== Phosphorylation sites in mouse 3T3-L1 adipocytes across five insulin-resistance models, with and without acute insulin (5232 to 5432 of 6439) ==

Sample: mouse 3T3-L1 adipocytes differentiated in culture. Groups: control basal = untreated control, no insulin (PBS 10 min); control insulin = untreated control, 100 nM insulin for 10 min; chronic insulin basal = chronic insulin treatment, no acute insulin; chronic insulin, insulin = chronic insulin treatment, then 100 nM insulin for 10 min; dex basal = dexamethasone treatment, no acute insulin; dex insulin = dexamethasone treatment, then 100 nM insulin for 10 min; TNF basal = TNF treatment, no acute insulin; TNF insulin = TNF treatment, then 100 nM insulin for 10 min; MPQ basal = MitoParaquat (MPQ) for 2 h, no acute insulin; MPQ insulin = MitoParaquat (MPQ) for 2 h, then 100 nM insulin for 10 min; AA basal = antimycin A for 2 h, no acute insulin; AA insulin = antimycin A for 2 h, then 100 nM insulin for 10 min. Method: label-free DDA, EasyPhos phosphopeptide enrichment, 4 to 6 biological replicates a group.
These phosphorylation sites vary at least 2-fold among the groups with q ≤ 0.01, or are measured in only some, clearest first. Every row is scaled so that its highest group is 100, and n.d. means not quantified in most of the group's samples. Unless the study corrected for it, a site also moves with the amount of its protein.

Gene name,Site,Accession,Protein,control basal,control insulin,chronic insulin basal,"chronic insulin, insulin",dex basal,dex insulin,TNF basal,TNF insulin,MPQ basal,MPQ insulin,AA basal,AA insulin
Map1a,S2203,Q9QYR6,Microtubule-associated protein 1A,32,n.d.,100,89,n.d.,n.d.,62,n.d.,25,30,74,29
Zeb2,S1167,Q9R0G7,Zinc finger E-box-binding homeobox 2,61,67,57,71,37,32,100,87,64,64,87,69
Mphosph10,S277,Q810V0,U3 small nucleolar ribonucleoprotein protein MPP10,68,47,65,69,99,74,100,72,68,46,62,54
Sipa1l2,S1650,Q80TE4,Signal-induced proliferation-associated 1-like protein 2,79,67,95,100,32,28,55,67,78,77,49,60
Synj1,S1175,Q8CHC4,Synaptojanin-1,73,58,74,65,89,100,50,50,58,46,43,46
Nfatc4,S212,Q8K120,"Nuclear factor of activated T-cells, cytoplasmic 4",n.d.,100,n.d.,66,n.d.,32,n.d.,64,n.d.,84,n.d.,49
Glg1,S710,Q61543,Golgi apparatus protein 1,87,82,71,69,45,n.d.,99,89,94,82,100,91
Bbx,S811,Q8VBW5,HMG box transcription factor BBX,60,47,75,74,100,91,73,61,70,60,68,63
Polr1f,S299,Q78WZ7,DNA-directed RNA polymerase I subunit RPA43,53,56,98,71,75,100,69,92,45,50,29,49
Gas2l1,S489,Q8JZP9,GAS2-like protein 1,92,n.d.,95,38,89,40,91,43,100,43,88,n.d.
Foxq1,S107,O70220,Forkhead box protein Q1,56,83,34,40,39,100,47,55,42,78,45,63
Rest,T953,Q8VIG1,RE1-silencing transcription factor,48,50,69,74,32,100,89,86,73,93,76,95
Carhsp1,S42,Q9CR86,Calcium-regulated heat stable protein 1,76,69,88,100,47,46,73,65,89,96,77,73
Slc16a1,S213,P53986,Monocarboxylate transporter 1,100,85,82,70,49,46,64,74,94,77,95,98
Hnrnpa2b1,S212,O88569,Heterogeneous nuclear ribonucleoproteins A2/B1,58,53,61,59,76,72,77,59,51,47,90,100
Epn1,T420,Q80VP1,Epsin-1,49,37,84,89,29,35,70,43,66,28,100,43
Pdzd2,S1923,E9Q1M1,PDZ domain-containing protein 2,n.d.,n.d.,n.d.,n.d.,n.d.,n.d.,n.d.,100,n.d.,n.d.,59,46
Six4,S44,Q61321,Homeobox protein SIX4,60,27,54,58,61,27,100,87,42,39,45,35
Fam110b,S297,Q8C739,Protein FAM110B,66,46,51,32,79,66,51,47,90,73,100,64
Senp2,S32 and/or S33,Q91ZX6,Sentrin-specific protease 2,n.d.,100,n.d.,n.d.,n.d.,61,n.d.,47,n.d.,67,n.d.,63
Trak1,S390,Q6PD31,Trafficking kinesin-binding protein 1,49,59,100,71,51,62,33,39,42,81,35,47
Ubr4,S457,A2AN08,E3 ubiquitin-protein ligase UBR4,93,100,48,51,39,58,63,74,76,84,67,75
Vamp4,S88 and/or S90,O70480,Vesicle-associated membrane protein 4,60,45,76,61,68,50,100,73,67,52,88,63
Tnfaip3,S577,Q60769,Tumor necrosis factor alpha-induced protein 3,49,51,75,n.d.,45,48,100,n.d.,40,31,36,33
Fam117a,S316,Q7TNF9,Protein FAM117A,90,77,100,65,82,76,29,66,92,92,71,78
Nucks1,S214,Q80XU3,Nuclear ubiquitous casein and cyclin-dependent kinase substrate 1,46,39,54,52,100,68,76,64,55,55,70,60
Irs2,S306,P81122,Insulin receptor substrate 2,n.d.,57,n.d.,n.d.,n.d.,100,n.d.,35,n.d.,45,n.d.,n.d.
Grem1,T84,O70326,Gremlin-1,60,72,60,100,26,19,n.d.,n.d.,59,35,68,89
Mid1ip1,S78,Q9CQ20,Mid1-interacting protein 1,87,27,88,44,33,n.d.,68,24,100,37,88,n.d.
Mtmr4,S629,Q91XS1,"Phosphatidylinositol-3,5-bisphosphate 3-phosphatase MTMR4",86,75,68,42,72,68,54,63,84,76,100,84
Asap1,S732,Q9QWY8,"Arf-GAP with SH3 domain, ANK repeat and PH domain-containing protein 1",98,88,100,91,50,51,93,97,98,87,96,93
Zcchc8,S411,Q9CYA6,Zinc finger CCHC domain-containing protein 8,n.d.,71,46,100,n.d.,85,n.d.,n.d.,30,86,n.d.,63
Rragc,Y5,Q99K70,Ras-related GTP-binding protein C,96,97,52,86,56,48,70,100,85,78,30,56
Srrm2,S1340,Q8BTI8,Serine/arginine repetitive matrix protein 2,67,72,51,30,100,74,58,52,64,72,58,51
Prkcd,S643,P28867,Protein kinase C delta type,73,63,45,40,100,98,52,62,66,54,60,65
Gas2l1,T501,Q8JZP9,GAS2-like protein 1,n.d.,27,77,n.d.,64,n.d.,100,n.d.,n.d.,35,51,n.d.
Kdm7a,S876,Q3UWM4,Lysine-specific demethylase 7A,42,48,64,64,100,78,n.d.,n.d.,70,40,65,12
Cdk13,T871,Q69ZA1,Cyclin-dependent kinase 13,100,94,69,49,77,96,58,61,91,72,87,97
Trarg1,S130,Q8C838,Trafficking regulator of GLUT4 1,84,n.d.,78,69,85,68,n.d.,41,94,88,100,73
Bclaf1,S284,Q8K019,Bcl-2-associated transcription factor 1,63,47,62,67,100,83,81,68,71,68,79,74
Spp1,T222,P10923,Osteopontin,64,14,11,23,44,100,n.d.,n.d.,19,14,16,19
Srrm1,S260,Q52KI8,Serine/arginine repetitive matrix protein 1,73,65,64,57,95,77,42,44,82,74,83,100
Cetn2,S20,Q9R1K9,Centrin-2,53,41,68,75,100,70,64,60,60,58,64,58
Scaper,S1072,F8VQ70,S phase cyclin A-associated protein in the ER,100,45,53,55,30,43,57,63,88,52,87,65
Helb,S945,Q6NVF4,DNA helicase B,71,100,45,58,31,84,30,63,59,82,61,89
Hexim2,S164,Q3TVI4,Protein HEXIM2,47,36,54,100,33,60,34,65,28,80,35,77
Anapc4,T781,Q91W96,Anaphase-promoting complex subunit 4,96,100,94,39,45,52,46,80,64,41,63,79
Gpatch8,S1185,A2A6A1,G patch domain-containing protein 8,56,56,45,46,100,85,66,51,59,58,60,59
Trak1,S201,Q6PD31,Trafficking kinesin-binding protein 1,n.d.,n.d.,n.d.,n.d.,38,64,14,n.d.,31,n.d.,100,90
Chd4,S1524,Q6PDQ2,Chromodomain-helicase-DNA-binding protein 4,100,72,59,52,46,40,65,65,83,61,71,69
Bod1l,S2920,E9Q6J5,Biorientation of chromosomes in cell division protein 1-like 1,77,47,77,72,89,55,100,77,89,75,88,75
Dyrk1a,Y321,Q61214,Dual specificity tyrosine-phosphorylation-regulated kinase 1A,100,87,61,61,56,56,42,53,84,75,80,85
Helz,S1317,Q6DFV5,Probable helicase with zinc finger domain,84,85,53,29,96,57,73,77,86,58,95,100
Senp3,S175,Q9EP97,Sentrin-specific protease 3,87,100,37,50,49,57,51,62,68,79,66,80
Add3,S679,Q9QYB5,Gamma-adducin,84,78,91,49,34,32,74,77,86,75,100,91
Srrm2,S1869,Q8BTI8,Serine/arginine repetitive matrix protein 2,65,50,44,35,100,74,60,51,61,57,75,67
Mettl16,T459,Q9CQG2,RNA N(6)-adenosine-methyltransferase METTL16,100,78,92,77,73,47,62,79,89,73,83,84
Apbb1ip,S532,Q8R5A3,Amyloid beta A4 precursor protein-binding family B member 1-interacting protein,50,48,47,51,76,51,100,77,35,31,46,40
Pacsin3,T324,Q99JB8,Protein kinase C and casein kinase II substrate protein 3,46,44,85,76,100,73,n.d.,34,55,52,50,42
Nol7,S122,Q9D7Z3,U3 small nucleolar RNA-associated protein NOL7,51,46,n.d.,n.d.,100,96,68,46,54,35,49,40
Asns,S218,Q61024,Asparagine synthetase [glutamine-hydrolyzing],100,89,66,67,65,75,38,55,82,75,83,87
Atp5f1c,S146,Q91VR2,"ATP synthase F(1) complex subunit gamma, mitochondrial",57,60,40,50,83,100,36,30,50,50,41,n.d.
Eif4ebp1,S111,Q60876,Eukaryotic translation initiation factor 4E-binding protein 1,73,72,45,n.d.,56,38,85,69,80,79,100,73
Fam114a2,S124,Q8VE88,Protein FAM114A2,n.d.,n.d.,n.d.,44,n.d.,n.d.,n.d.,79,n.d.,n.d.,n.d.,100
H1-3,T4,P43277,Histone H1.3,64,n.d.,72,51,95,97,100,68,54,46,52,45
Casc3,S115,Q8K3W3,Protein CASC3,62,46,93,68,100,76,84,64,75,52,100,74
Cux1,S1210 and/or S1211,P53564,Homeobox protein cut-like 1,n.d.,71,n.d.,n.d.,n.d.,84,n.d.,48,n.d.,100,n.d.,57
Dnttip2,S512,Q8R2M2,Deoxynucleotidyltransferase terminal-interacting protein 2,54,48,55,61,100,88,75,68,60,63,63,60
Tns2,S832,Q8CGB6,Tensin-2,68,95,43,35,99,100,55,75,64,66,57,54
Uimc1,S665,Q5U5Q9,BRCA1-A complex subunit RAP80,62,55,60,67,98,100,52,49,50,64,63,54
Relch,S422,Q148V7,RAB11-binding protein RELCH,97,100,56,44,50,47,65,82,93,83,91,86
Msn,S576,P26041,Moesin,81,67,100,98,43,41,91,90,85,66,80,73
Srrm2,S1343,Q8BTI8,Serine/arginine repetitive matrix protein 2,54,61,44,34,100,81,55,45,58,58,57,59
Cdc42ep2,S78,Q8JZX9,Cdc42 effector protein 2,30,47,n.d.,55,n.d.,n.d.,81,100,33,39,n.d.,n.d.
Prp4k,S292 and/or S294,Q61136,Serine/threonine-protein kinase PRP4 homolog,100,85,60,45,67,56,60,53,76,66,76,85
Srsf2,S206,Q62093,Serine/arginine-rich splicing factor 2,49,35,36,45,85,83,100,74,61,63,81,65
Hipk2,Y361,Q9QZR5,Homeodomain-interacting protein kinase 2,96,87,92,100,71,68,43,56,90,77,66,67
Tex264,T303,E9Q137,Testis-expressed protein 264 homolog,58,58,67,100,48,45,66,73,57,59,37,43
Srsf2,S208,Q62093,Serine/arginine-rich splicing factor 2,48,35,39,49,87,83,100,72,58,65,83,68
Cabin1,S2008,G3X8Q1,Calcineurin-binding protein cabin-1,n.d.,n.d.,n.d.,n.d.,n.d.,22,100,n.d.,n.d.,n.d.,20,n.d.
Bptf,S585,A2A654,Bromodomain PHD finger transcription factor,100,85,61,39,62,52,58,63,81,55,97,79
Bclaf1,S289,Q8K019,Bcl-2-associated transcription factor 1,64,47,63,67,100,84,83,70,70,67,81,73
Serbp1,S243,Q9CY58,SERPINE1 mRNA-binding protein 1,n.d.,20,n.d.,n.d.,100,85,41,52,27,26,57,65
Ahnak,S5173,E9Q616,AHNAK nucleoprotein,43,n.d.,100,72,44,n.d.,89,n.d.,39,n.d.,90,65
Ffar2,S296,Q8VCK6,Free fatty acid receptor 2,n.d.,100,33,40,n.d.,n.d.,64,83,75,66,75,n.d.
Prdm2,S743,A2A7B5,PR domain zinc finger protein 2,100,56,50,43,68,58,41,39,76,61,98,83
Psma8/Psma7,S203,Q9CWH6,Proteasome subunit alpha type-8,74,83,100,82,41,40,69,52,62,70,70,63
Jun,S73,P05627,Transcription factor Jun,43,52,74,100,56,71,39,47,47,64,59,77
Add3,S677,Q9QYB5,Gamma-adducin,97,90,86,86,47,43,100,100,96,92,95,93
Cnksr3,S383,Q8BMA3,Connector enhancer of kinase suppressor of ras 3,80,92,48,50,72,100,69,80,84,89,73,76
Fkbp15,S1190,Q6P9Q6,FK506-binding protein 15,n.d.,n.d.,n.d.,n.d.,65,n.d.,39,n.d.,48,n.d.,100,75
Rptor,S859,Q8K4Q0,Regulatory-associated protein of mTOR,99,86,44,41,56,60,50,51,100,68,65,52
Myo9a,S2458,Q8C170,Unconventional myosin-IXa,100,90,74,55,72,46,36,35,58,45,33,39
Sufu,S346,Q9Z0P7,Suppressor of fused homolog,59,31,39,47,81,66,100,40,63,36,48,40
Klf16,T51,P58334,Krueppel-like factor 16,82,64,100,95,53,46,98,82,69,67,67,59
Dcbld2,T717,Q91ZV3,"Discoidin, CUB and LCCL domain-containing protein 2",n.d.,n.d.,n.d.,23,n.d.,n.d.,n.d.,33,100,18,n.d.,n.d.
Zzef1,S1515,Q5SSH7,Zinc finger ZZ-type and EF-hand domain-containing protein 1,100,63,55,50,64,42,55,51,83,52,80,64
Sos1,S1214,Q62245,Son of sevenless homolog 1,n.d.,100,n.d.,n.d.,n.d.,31,n.d.,n.d.,n.d.,37,n.d.,25
Zc3h13,S1305,E9Q784,Zinc finger CCCH domain-containing protein 13,86,93,37,41,78,89,76,86,71,100,55,71
Sipa1l1,S1487,Q8C0T5,Signal-induced proliferation-associated 1-like protein 1,75,98,79,84,65,92,77,89,72,100,38,69
Adcy6,S53,Q01341,Adenylate cyclase type 6,87,98,66,58,46,60,50,77,81,90,77,100
Serbp1,S152,Q9CY58,SERPINE1 mRNA-binding protein 1,43,43,52,47,79,66,100,70,58,59,80,59
Hivep2,S1081,Q3UHF7,Transcription factor HIVEP2,86,68,58,40,n.d.,n.d.,97,75,100,81,74,95
Znf467,S75,Q8JZL0,Zinc finger protein 467,98,56,95,52,n.d.,n.d.,85,39,100,63,100,80
Znf513,S96 and/or S99,Q6PD29,Zinc finger protein 513,63,71,77,100,46,57,64,57,62,73,75,73
Hdgfl2,S231,Q3UMU9,Hepatoma-derived growth factor-related protein 2,38,44,66,32,68,85,100,76,53,48,62,37
Kansl1,S930 and/or T934,Q80TG1,KAT8 regulatory NSL complex subunit 1,n.d.,87,n.d.,67,n.d.,100,70,94,36,70,37,61
Srrm2,S1229,Q8BTI8,Serine/arginine repetitive matrix protein 2,46,53,50,32,100,71,60,43,66,65,64,66
Arhgef2,S940,Q60875,Rho guanine nucleotide exchange factor 2,72,n.d.,75,n.d.,35,n.d.,100,78,75,n.d.,84,70
Bcar3,S77,Q9QZK2,Breast cancer anti-estrogen resistance protein 3 homolog,n.d.,100,n.d.,21,n.d.,n.d.,n.d.,45,38,82,n.d.,n.d.
Nr3c2,S286,Q8VII8,Mineralocorticoid receptor,44,66,n.d.,n.d.,100,50,37,55,33,40,29,39
Rps28,S23,P62858,Small ribosomal subunit protein eS28,63,54,79,63,100,70,81,83,44,39,66,59
Pcm1,S116,Q9R0L6,Pericentriolar material 1 protein,76,41,92,91,89,58,100,74,72,60,51,45
Gpr155,S835,A2AWR3,Lysosomal cholesterol signaling protein,93,82,55,38,53,51,45,68,77,66,78,100
Agap3,S573,Q8VHH5,"Arf-GAP with GTPase, ANK repeat and PH domain-containing protein 3",100,87,54,44,63,57,62,61,93,79,94,93
Gars1,S643,Q9CZD3,Glycine--tRNA ligase,86,89,95,100,49,44,77,63,73,79,81,64
Mb,S121,P04247,Myoglobin,72,66,100,84,62,44,48,36,75,72,79,70
Tra2b,S73 and/or S75 and/or S77,P62996,Transformer-2 protein homolog beta,36,45,32,46,92,93,100,68,50,46,62,48
MGI:1921609,S286,Q8K2W9,Uncharacterized protein C14orf93 homolog,78,64,n.d.,n.d.,100,77,57,31,91,87,73,54
Ankrd11,Y1773,E9Q4F7,Ankyrin repeat domain-containing protein 11,75,77,69,66,98,100,65,53,81,72,59,44
Huwe1,S2362,Q7TMY8,E3 ubiquitin-protein ligase HUWE1,91,88,96,100,33,39,54,74,69,68,66,74
Stip1,S481,Q60864,Stress-induced-phosphoprotein 1,62,58,72,84,52,44,100,87,70,69,72,69
Parg,S318,O88622,Poly(ADP-ribose) glycohydrolase,80,90,100,65,55,45,50,30,55,71,57,29
Git1,S371,Q68FF6,ARF GTPase-activating protein GIT1,82,85,100,n.d.,29,60,91,86,62,70,69,73
Tecpr1,S390,Q80VP0,Tectonin beta-propeller repeat-containing protein 1,n.d.,n.d.,n.d.,n.d.,35,n.d.,n.d.,n.d.,n.d.,30,91,100
Nedd4l,S504,Q8CFI0,E3 ubiquitin-protein ligase NEDD4-like,82,84,100,63,41,34,46,63,80,68,76,81
Usp47,S832,Q8BY87,Ubiquitin carboxyl-terminal hydrolase 47,100,74,65,62,47,41,58,58,74,66,76,69
Ccne1,S385,Q61457,G1/S-specific cyclin-E1,61,100,31,37,n.d.,32,31,50,32,67,31,66
Sptbn1,S2127,Q62261,"Spectrin beta chain, non-erythrocytic 1",66,57,65,55,49,36,42,56,80,57,73,100
Irs1,T300,P35569,Insulin receptor substrate 1,n.d.,65,n.d.,16,n.d.,43,n.d.,100,94,65,13,79
Gramd4,S79,Q8CB44,GRAM domain-containing protein 4,100,56,77,61,41,40,59,66,78,47,55,60
Flvcr2,T540,Q91X85,Choline/ethanolamine transporter FLVCR2,100,83,34,n.d.,n.d.,n.d.,n.d.,n.d.,65,66,34,83
Map4k4,S836,P97820,Mitogen-activated protein kinase kinase kinase kinase 4,98,n.d.,n.d.,n.d.,n.d.,n.d.,100,39,83,n.d.,94,53
Tbc1d22a,T172,Q8R5A6,TBC1 domain family member 22A,56,62,50,47,84,71,n.d.,49,53,53,96,100
Mpdz,S1803,Q8VBX6,Multiple PDZ domain protein,85,82,100,n.d.,n.d.,n.d.,39,n.d.,66,n.d.,23,n.d.
Sorbs1,S62,Q62417,Sorbin and SH3 domain-containing protein 1,47,85,51,68,59,99,43,59,45,100,58,81
Mylk,S1801,Q6PDN3,"Myosin light chain kinase, smooth muscle",45,43,45,71,57,72,56,100,32,83,39,80
Slc4a4,S255,O88343,Electrogenic sodium bicarbonate cotransporter 1,69,23,48,19,100,90,38,29,91,22,n.d.,n.d.
Dbr1,S28,Q923B1,Lariat debranching enzyme,82,56,72,53,92,100,58,53,67,51,75,47
Tgif1,S28,P70284,Homeobox protein TGIF1,n.d.,22,n.d.,n.d.,13,21,n.d.,7,n.d.,33,100,20
Arhgap24,S624,Q8C4V1,Rho GTPase-activating protein 24,n.d.,100,n.d.,n.d.,n.d.,89,n.d.,45,n.d.,99,n.d.,58
Wdr81,S1566,Q5ND34,WD repeat-containing protein 81,n.d.,n.d.,n.d.,n.d.,n.d.,31,n.d.,53,n.d.,100,n.d.,77
Pom121,S159,Q8K3Z9,Nuclear envelope pore membrane protein POM 121,46,91,50,43,60,100,43,62,43,58,39,69
Pagr1a,T137 and/or S142 and/or S147,Q99L02,PAXIP1-associated glutamate-rich protein 1A,63,46,52,56,100,79,92,67,76,72,89,76
Irx5,S273,Q9JKQ4,Iroquois-class homeodomain protein IRX-5,64,57,100,87,75,61,54,48,72,60,35,60
Pi4ka,S259,E9Q3L2,Phosphatidylinositol 4-kinase alpha,39,77,n.d.,n.d.,62,42,n.d.,n.d.,n.d.,60,43,100
Zzef1,T1510,Q5SSH7,Zinc finger ZZ-type and EF-hand domain-containing protein 1,43,n.d.,17,100,50,n.d.,n.d.,n.d.,45,n.d.,73,34
Mon1a,S31,Q6PDG8,Vacuolar fusion protein MON1 homolog A,100,84,55,50,63,54,46,59,87,73,76,81
Srsf7,S221 and/or S223,Q8BL97,Serine/arginine-rich splicing factor 7,52,44,57,66,100,87,100,81,60,56,75,68
Clip1,S158,Q922J3,CAP-Gly domain-containing linker protein 1,26,n.d.,n.d.,100,n.d.,n.d.,n.d.,n.d.,n.d.,n.d.,n.d.,n.d.
Mrtfa,S829,Q8K4J6,Myocardin-related transcription factor A,n.d.,n.d.,n.d.,22,n.d.,91,n.d.,98,n.d.,100,n.d.,27
Vcf1,S62 and/or S64,A2A6P4,VCP nuclear cofactor family member 1,50,44,95,100,69,58,63,54,58,53,62,59
Tjap1,S330,Q9DCD5,Tight junction-associated protein 1,44,51,n.d.,82,n.d.,50,100,97,56,59,42,45
Luzp1,S261,Q8R4U7,Leucine zipper protein 1,72,43,100,78,85,45,90,65,78,48,60,41
Ssh2,S1217,Q5SW75,Protein phosphatase Slingshot homolog 2,13,n.d.,39,65,46,n.d.,63,62,87,60,100,81
Akap12,S22,Q9WTQ5,A-kinase anchor protein 12,51,62,82,70,n.d.,n.d.,38,49,93,70,100,88
Wipf2,S235,Q6PEV3,WAS/WASL-interacting protein family member 2,54,59,61,82,47,71,61,52,68,100,57,69
Triobp,S1097,Q99KW3,TRIO and F-actin-binding protein,54,90,n.d.,n.d.,33,58,94,100,53,67,55,64
Zranb2,S293,Q9R020,Zinc finger Ran-binding domain-containing protein 2,75,41,74,92,100,44,96,33,83,58,100,55
Bclaf1,S510,Q8K019,Bcl-2-associated transcription factor 1,56,46,58,57,100,80,74,59,68,61,71,63
Ikbkb,S672,O88351,Inhibitor of nuclear factor kappa-B kinase subunit beta,95,85,75,74,62,41,75,100,73,64,73,79
R3hdm1,S282,E9Q9Q2,R3H domain containing 1,54,57,91,81,100,73,56,53,49,47,40,44
Srrm2,T955,Q8BTI8,Serine/arginine repetitive matrix protein 2,64,49,35,32,100,73,58,42,60,48,65,60
Akap13,S2692,E9Q394,A-kinase anchor protein 13,86,100,83,81,48,63,74,94,82,89,73,81
Gab2,S402,Q9Z1S8,GRB2-associated-binding protein 2,44,46,61,67,100,80,35,n.d.,30,37,47,59
Rab11fip5,S640,Q8R361,Rab11 family-interacting protein 5,74,94,88,92,37,46,87,100,43,72,37,95
Dlgap4,S973,B1AZP2,Disks large-associated protein 4,70,71,90,100,92,50,78,95,66,64,42,39
Sema4b,S804,Q62179,Semaphorin-4B,57,70,72,100,n.d.,n.d.,38,n.d.,69,68,37,n.d.
Numa1,S270,E9Q7G0,Nuclear mitotic apparatus protein 1,89,87,n.d.,n.d.,n.d.,n.d.,75,100,50,81,25,n.d.
Snd1,Y908,Q78PY7,Staphylococcal nuclease domain-containing protein 1,84,98,40,56,n.d.,65,60,100,n.d.,99,n.d.,87
Osbpl8,S342,B9EJ86,Oxysterol-binding protein-related protein 8,88,79,50,50,37,39,82,100,63,54,80,67
Kct2,S165,Q8K201,Keratinocyte-associated transmembrane protein 2,39,37,92,77,n.d.,n.d.,83,100,52,44,70,34
Zeb1,S678,Q64318,Zinc finger E-box-binding homeobox 1,75,52,72,53,100,42,60,36,76,46,88,60
Dcp1a,S246,Q91YD3,mRNA-decapping enzyme 1A,n.d.,100,n.d.,36,n.d.,85,n.d.,85,n.d.,71,n.d.,46
Map9,S260,Q3TRR0,Microtubule-associated protein 9,n.d.,93,87,100,31,42,53,67,56,88,54,74
Cpt2,T314,P52825,"Carnitine O-palmitoyltransferase 2, mitochondrial",77,58,100,94,73,49,60,53,84,66,90,75
Add3,S402,Q9QYB5,Gamma-adducin,59,100,n.d.,n.d.,44,n.d.,n.d.,71,49,93,41,77
Akap8,S453,Q9DBR0,A-kinase anchor protein 8,57,48,66,71,100,81,76,62,63,63,73,63
Asap1,S928,Q9QWY8,"Arf-GAP with SH3 domain, ANK repeat and PH domain-containing protein 1",88,69,100,91,86,57,84,81,81,55,47,50
Irs2,S615,P81122,Insulin receptor substrate 2,38,n.d.,9,31,n.d.,61,100,35,34,n.d.,57,33
Nhp2,S11,Q9CRB2,H/ACA ribonucleoprotein complex subunit 2,54,41,47,47,99,100,64,57,57,65,74,62
Anxa2,S18,P07356,Annexin A2,85,100,n.d.,78,40,n.d.,32,n.d.,n.d.,n.d.,n.d.,n.d.
Tmem119,S180,Q8R138,Transmembrane protein 119,37,49,42,49,37,42,88,100,31,49,32,53
Cbarp,S520 and/or S524,Q66L44,Voltage-dependent calcium channel beta subunit-associated regulatory protein,62,65,56,100,40,40,49,58,85,93,60,90
Vim,S412,P20152,Vimentin,60,57,57,61,86,81,100,91,59,71,62,49
Prkd2,Y718,Q8BZ03,Serine/threonine-protein kinase D2,46,45,46,58,75,72,59,53,35,42,n.d.,100
Erbin,S595,Q80TH2,Erbin,64,59,74,89,61,56,100,77,57,62,52,43
Knop1,S59,Q9Z2Q2,Lysine-rich nucleolar protein 1,n.d.,32,n.d.,100,n.d.,n.d.,n.d.,23,n.d.,35,20,n.d.
Sparcl1,S155,P70663,SPARC-like protein 1,55,48,100,86,n.d.,n.d.,41,44,79,63,66,47
Map4,T788 and/or S795,P27546,Microtubule-associated protein 4,70,n.d.,97,100,n.d.,n.d.,n.d.,n.d.,60,69,58,44
Irs2,T1140,P81122,Insulin receptor substrate 2,20,86,n.d.,n.d.,29,54,19,53,52,100,n.d.,35
Srrm1,T913 and/or S915,Q52KI8,Serine/arginine repetitive matrix protein 1,80,62,65,47,98,74,46,37,92,75,85,100
Trps1,S90,Q925H1,Zinc finger transcription factor Trps1,75,72,50,33,41,n.d.,100,n.d.,62,n.d.,90,n.d.
Crybg3,S152,Q80W49,Beta/gamma crystallin domain-containing protein 3,100,55,65,59,47,36,67,55,89,53,43,46
Chd9,S549,Q8BYH8,Chromodomain-helicase-DNA-binding protein 9,59,61,n.d.,36,100,79,n.d.,49,57,47,n.d.,42
Slc2a1,T478,P17809,"Solute carrier family 2, facilitated glucose transporter member 1",55,49,88,100,47,43,46,49,52,33,54,52
Srrm2,S1338,Q8BTI8,Serine/arginine repetitive matrix protein 2,57,65,56,30,100,75,56,52,57,58,65,56
Acin1,S454,Q9JIX8,Apoptotic chromatin condensation inducer in the nucleus,40,54,47,85,100,85,53,70,70,80,78,67
Mxra7,S79,Q9CZH7,Matrix-remodeling-associated protein 7,75,59,80,93,57,47,100,83,80,77,85,76
Tbc1d15,S655,Q9CXF4,TBC1 domain family member 15,81,60,100,85,46,37,73,69,70,52,77,60
Nup35,S66,Q8R4R6,Nucleoporin NUP35,n.d.,61,n.d.,n.d.,n.d.,100,n.d.,35,n.d.,65,n.d.,62